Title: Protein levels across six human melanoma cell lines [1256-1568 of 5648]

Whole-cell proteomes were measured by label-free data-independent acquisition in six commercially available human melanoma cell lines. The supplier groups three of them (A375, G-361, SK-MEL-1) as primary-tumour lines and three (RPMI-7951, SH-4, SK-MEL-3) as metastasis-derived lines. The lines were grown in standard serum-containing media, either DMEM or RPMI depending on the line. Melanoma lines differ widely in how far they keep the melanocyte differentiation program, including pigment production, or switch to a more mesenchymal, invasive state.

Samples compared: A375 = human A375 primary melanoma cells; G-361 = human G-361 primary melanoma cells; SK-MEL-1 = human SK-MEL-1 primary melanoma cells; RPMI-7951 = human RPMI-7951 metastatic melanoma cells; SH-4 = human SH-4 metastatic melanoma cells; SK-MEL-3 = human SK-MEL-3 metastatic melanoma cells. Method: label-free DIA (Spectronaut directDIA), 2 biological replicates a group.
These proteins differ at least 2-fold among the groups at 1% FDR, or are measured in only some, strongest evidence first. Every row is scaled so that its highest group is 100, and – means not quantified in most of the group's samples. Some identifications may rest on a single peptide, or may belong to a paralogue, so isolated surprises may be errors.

Gene	A375	G-361	SK-MEL-1	RPMI-7951	SH-4	SK-MEL-3
ENTR1	100	46	46	13	16	32
IDH1	34	94	57	22	100	50
TCF12	76	31	44	100	30	14
STARD3NL	14	54	30	30	17	100
ACYP2	63	84	85	100	14	85
DDAH2	25	28	93	100	82	20
HELB	100	43	12	37	67	41
TEX2	9	45	100	33	52	81
PLCB3	43	46	20	100	37	36
DLGAP5	15	29	64	61	100	37
SLC35G2	39	4	38	41	100	–
OSBPL3	56	49	100	91	21	41
SH3BP5	16	100	16	14	12	11
FERMT3	10	100	26	58	8	14
METTL8	7	100	33	38	92	37
SYNE3	31	13	12	100	5	11
DPP3	52	45	100	22	42	43
CYP7B1	–	–	50	10	26	100
NT5DC2	19	29	60	100	67	43
RPAIN	100	20	26	22	21	25
SLC20A1	65	61	100	18	29	29
CD63	14	100	63	14	59	67
NCEH1	12	32	100	63	74	91
RTTN	15	68	41	32	100	33
TINAGL1	100	–	4	8	–	–
RAP2B	13	63	42	18	100	39
PHLDB1	90	21	55	64	100	28
CMTM7	49	16	94	12	100	18
DCTPP1	33	39	100	20	60	31
TAPT1	23	7	100	21	23	33
SIL1	38	38	19	57	100	44
CPEB2	34	29	100	16	64	46
SEPTIN10	24	94	41	100	25	73
RAB17	28	100	40	10	87	16
SYNC	11	94	19	100	37	35
ABHD10	33	50	31	20	24	100
PRC1	14	21	99	100	77	57
TREX1	18	10	36	70	45	100
CPEB4	52	17	100	16	77	68
ZFP36	100	10	–	16	–	13
HLA-H	6	6	20	48	18	100
SNTB2	100	44	23	79	31	59
MYBBP1A	100	45	23	56	38	45
DAB2	20	100	31	35	23	51
CENPF	19	23	69	77	100	75
EIF2D	100	22	24	32	63	35
TMEM87B	16	100	66	80	55	96
TMOD1	15	100	–	86	28	42
GRN	7	66	25	12	24	100
ATP9B	9	74	29	36	51	100
UBE2K	53	22	100	25	32	22
STMN3	4	12	35	25	4	100
RETREG2	15	45	59	58	62	100
ARID1B	68	70	58	100	21	54
GYPC	17	100	97	37	93	91
CD99L2	18	42	17	100	44	70
STAT2	24	70	33	40	23	100
IDI1	24	30	99	29	100	65
RHOJ	6	32	19	10	20	100
BLVRB	18	100	64	33	54	87
CD302	39	10	22	100	46	–
PDK2	14	64	100	17	47	33
OPA1	22	100	58	51	74	61
LBH	–	25	100	7	4	11
SEZ6L2	38	22	18	31	17	100
CEMIP	100	52	–	27	14	69
NHLRC3	20	100	46	26	30	51
POGLUT3	34	21	60	100	52	81
ZNF532	100	12	63	77	13	12
HS1BP3	36	81	51	21	100	45
HEBP1	23	60	60	31	43	100
MCM7	37	24	100	86	98	51
CARM1	100	45	27	56	41	17
TLR3	60	24	11	31	33	100
PLA2G15	22	29	75	85	42	100
ATP2B4	51	43	17	36	100	20
SLC23A2	16	73	52	15	100	52
CDC20	9	23	20	37	100	47
IGSF8	19	94	68	17	100	74
KIFC1	20	28	89	99	100	47
ATP6V1B2	20	51	55	25	50	100
COX16	15	36	56	25	100	42
ZNF185	20	100	18	59	12	–
SLC1A4	23	85	17	28	48	100
SHFL	47	100	17	40	29	71
HAT1	25	26	100	55	90	49
GNS	23	43	36	25	66	100
CIBAR1	55	93	39	59	100	14
SERF2	14	100	19	21	29	34
GNB2	80	79	18	100	94	82
ATP6V1H	21	56	74	29	60	100
SLC39A10	30	19	38	39	100	18
MBOAT7	28	17	11	100	27	32
CLIC4	73	39	21	100	26	36
SLC2A13	100	61	66	29	8	61
POLA1	27	27	62	47	100	20
ELAPOR1	30	17	100	37	20	13
VOPP1	–	–	–	13	3	100
SP140L	25	46	26	100	29	83
CASP4	56	22	100	85	82	73
LPIN1	23	66	21	26	78	100
FBXO44	16	68	100	12	69	85
NMNAT1	40	100	23	96	44	33
CABLES1	20	48	73	16	54	100
LRRC20	24	40	41	20	100	30
POR	11	71	20	31	89	100
TNKS1BP1	69	53	20	100	43	21
HMBOX1	19	100	18	28	38	24
KLHL7	15	50	35	24	18	100
SLC31A1	5	67	2	25	15	100
AGMO	100	–	–	15	6	–
HACL1	100	97	40	52	17	89
IMPA1	52	43	100	22	78	45
RAB23	14	25	34	100	38	56
CDCA3	16	15	100	59	96	77
SMIM26	7	48	38	36	100	71
TCN2	–	6	100	16	–	7
RBPJ	100	20	55	70	31	24
STARD13	100	15	30	93	3	73
TAX1BP3	27	39	19	75	77	100
PIGX	15	10	41	45	77	100
TKFC	100	30	29	20	34	22
CERS6	6	43	48	28	100	52
CLYBL	32	100	89	18	53	16
POFUT2	28	63	26	93	24	100
KIF3A	41	28	64	23	46	100
CLDN1	10	22	68	25	18	100
GRSF1	25	94	65	26	100	52
SMN1	100	20	44	58	52	42
B4GALT5	7	14	100	13	19	49
THG1L	89	24	47	49	43	100
PARD3	44	19	62	54	100	22
MINDY4	87	25	100	90	10	53
GEMIN8	100	17	34	62	64	34
S1PR2	100	10	31	38	27	41
P3H2	9	22	25	72	100	17
WDR76	20	16	100	66	62	33
LAMA1	–	100	22	8	19	91
KDM6A	8	15	23	10	27	100
THEM6	15	12	20	11	100	37
TBCD	36	46	100	24	63	46
SUV39H1	16	6	27	34	100	28
RANBP10	36	37	56	23	33	100
P2RX7	20	29	100	17	69	66
RABEPK	100	75	21	50	41	22
GNAI3	41	65	21	100	91	55
ALAD	42	100	20	25	40	88
NHSL1	100	53	40	17	31	75
DNPH1	86	53	14	31	100	27
VPS26C	73	48	18	70	100	50
ASB1	16	39	86	100	65	48
SLC35B4	9	31	58	15	47	100
MTERF1	25	39	47	7	100	39
BCAT2	53	49	23	100	40	21
UGDH	45	100	80	85	29	23
MCM4	40	22	100	80	92	45
PDZRN3	12	100	94	7	3	13
TUBB6	32	100	24	41	25	30
TAPBP	16	28	27	88	33	100
NAP1L5	100	37	22	28	12	63
CYP27A1	16	34	78	28	98	100
RNF181	23	100	24	53	79	36
ACO1	50	100	54	45	45	22
SPTBN2	100	42	20	19	10	26
BDH1	20	61	29	25	39	100
SLC5A3	34	13	100	11	37	22
PID1	–	5	–	100	–	–
ZBED1	49	16	100	29	81	63
GNG4	100	10	–	–	54	6
FASTKD5	38	53	34	19	82	100
PRPF40B	100	22	43	44	29	14
IMPA2	75	100	31	10	35	26
GUF1	33	55	100	18	29	37
PPP1R37	13	22	100	22	42	22
MASTL	19	25	67	93	100	64
CDC40	21	21	14	100	13	46
LRRC58	7	10	6	12	27	100
NFIX	53	22	18	100	17	19
GPR161	9	100	–	–	29	24
VPS37B	100	79	83	54	22	69
ALKBH7	8	16	100	8	63	19
LGALS8	79	80	47	89	17	100
MCOLN1	11	21	44	10	27	100
CCNT1	100	65	18	43	53	46
PEPD	28	100	23	28	54	33
CST3	13	26	13	26	22	100
GMIP	73	100	29	25	45	17
GOT1L1	57	27	16	100	40	35
MAN2B2	19	42	100	82	16	83
PALM	46	61	7	10	100	36
HSP90B1	76	38	25	100	74	63
ASNS	38	31	24	81	100	32
PSAP	33	53	51	21	31	100
NIT1	100	71	27	37	23	42
EYA3	100	80	45	74	62	18
GDPD1	100	70	77	12	35	49
BAG2	36	23	69	74	100	20
FAM114A1	44	30	100	45	23	24
CMIP	41	74	100	15	40	8
GLMP	13	100	69	39	9	91
CDC42BPB	75	92	21	100	74	80
ERCC6L	32	35	51	79	100	21
FCSK	100	48	60	25	93	19
SLC7A6OS	23	26	100	26	27	52
APP	15	34	39	13	31	100
GINS2	28	18	54	42	100	20
HIBADH	30	38	21	28	18	100
RTL8C	27	57	44	60	100	23
MCM3	35	24	100	74	86	45
EOGT	53	50	100	65	90	17
PRIM2	28	30	59	51	100	23
CKAP2	18	22	69	100	65	74
SLCO3A1	8	17	13	12	–	100
NPR2	34	–	28	100	65	9
PTPRK	18	19	9	100	26	38
TRUB2	40	70	66	19	100	89
KBTBD11	10	24	100	–	94	41
MREG	6	100	82	6	36	62
SALL1	49	25	–	100	–	11
KNSTRN	23	20	100	35	30	23
TMEM164	12	46	40	17	100	54
CYP51A1	12	29	66	37	100	89
MALT1	37	28	100	20	24	18
GALNT1	23	100	60	29	54	54
HMMR	21	42	70	50	100	73
PPP6R2	28	100	57	32	19	50
ATP9A	27	15	100	40	55	31
MAT1A	15	12	100	–	26	–
MFSD12	16	85	100	15	53	20
TAP1	12	24	11	74	30	100
ALDH6A1	80	75	24	100	27	80
GALE	77	57	100	24	90	54
OGDHL	7	23	100	30	14	10
MYO1C	43	29	25	100	66	47
LAMP2	13	77	42	20	33	100
KIAA0930	20	50	41	23	100	48
DECR2	38	80	21	60	100	94
DNMT3A	40	19	54	56	100	93
STING1	15	–	7	20	100	70
DOK1	67	55	14	–	54	100
CA2	26	5	100	10	76	9
UBQLN2	64	72	83	94	100	20
TMEM106C	18	37	92	30	100	83
HLA-DQA1	100	–	–	9	–	–
ZEB2	23	98	33	100	36	89
RUNDC1	100	47	45	17	47	30
GINS3	44	23	46	57	100	29
NEK9	46	75	22	74	82	100
EGFL7	–	100	9	10	66	49
TRAF3	57	90	9	100	53	48
KIAA0513	100	13	46	12	37	–
GRPEL2	75	21	69	31	100	43
SLC39A8	–	–	100	–	8	35
F8A1	30	24	100	19	28	29
MMP14	14	51	28	49	23	100
RSAD1	60	55	50	16	46	100
CNOT8	100	62	90	21	37	22
BLNK	37	17	84	76	100	44
ERG28	11	40	44	28	73	100
SPR	28	79	35	20	91	100
CLPTM1	17	37	100	67	96	90
CDR2L	47	–	9	100	17	55
HDGF	100	46	22	76	45	27
RILP	10	15	75	11	13	100
CYRIB	52	38	70	20	100	30
JUND	94	64	37	100	19	31
EHD1	39	52	42	100	23	45
TOLLIP	25	93	94	32	65	100
ELOVL5	12	24	45	60	100	57
ZNF618	71	53	18	100	63	46
MET	31	40	97	22	100	45
CGGBP1	32	34	35	29	100	22
ARL3	98	47	100	82	36	27
C16orf87	100	28	12	84	33	47
NT5DC1	29	100	37	73	46	23
NDE1	39	19	100	21	49	28
SMARCA2	95	38	24	100	27	32
CLTB	36	23	34	43	34	100
GAB2	16	37	100	17	22	57
ARHGAP35	86	29	78	100	39	24
PRKD3	23	100	83	23	30	40
EEF1AKMT2	84	27	100	100	62	20
HABP4	19	100	66	34	67	39
AURKB	13	21	58	45	100	76
PDK3	22	23	100	24	53	29
RAC2	–	11	33	100	–	–
STARD4	15	13	100	29	60	33
HOXA5	100	49	13	–	81	89
DKK3	–	–	37	100	–	10
LSM11	82	15	24	43	17	100
NEK7	45	25	100	32	82	42
IRF5	14	64	51	–	100	11
APOBEC3C	21	58	100	40	67	43
KCNAB2	29	100	27	15	6	35
THADA	100	42	19	52	46	22
PGM2	100	23	94	40	65	27
PTPRA	39	26	15	100	63	69
SARM1	100	84	36	51	25	99
MAN1A1	14	–	100	49	10	10
ABCC2	17	52	66	21	74	100
P4HB	22	40	33	48	34	100
SDF4	20	67	50	56	47	100
BTD	22	42	19	50	49	100
AKT3	100	30	64	26	80	85
GINS4	35	23	56	46	100	24
STK3	64	25	64	50	100	25
ARMCX6	–	19	17	34	15	100
PANX1	14	33	100	89	39	56
CARMIL1	20	66	100	28	53	51
NCAM1	14	33	17	100	25	63
AK6	27	25	100	23	51	36
TMEM230	39	44	15	65	31	100
AHR	92	26	29	100	23	35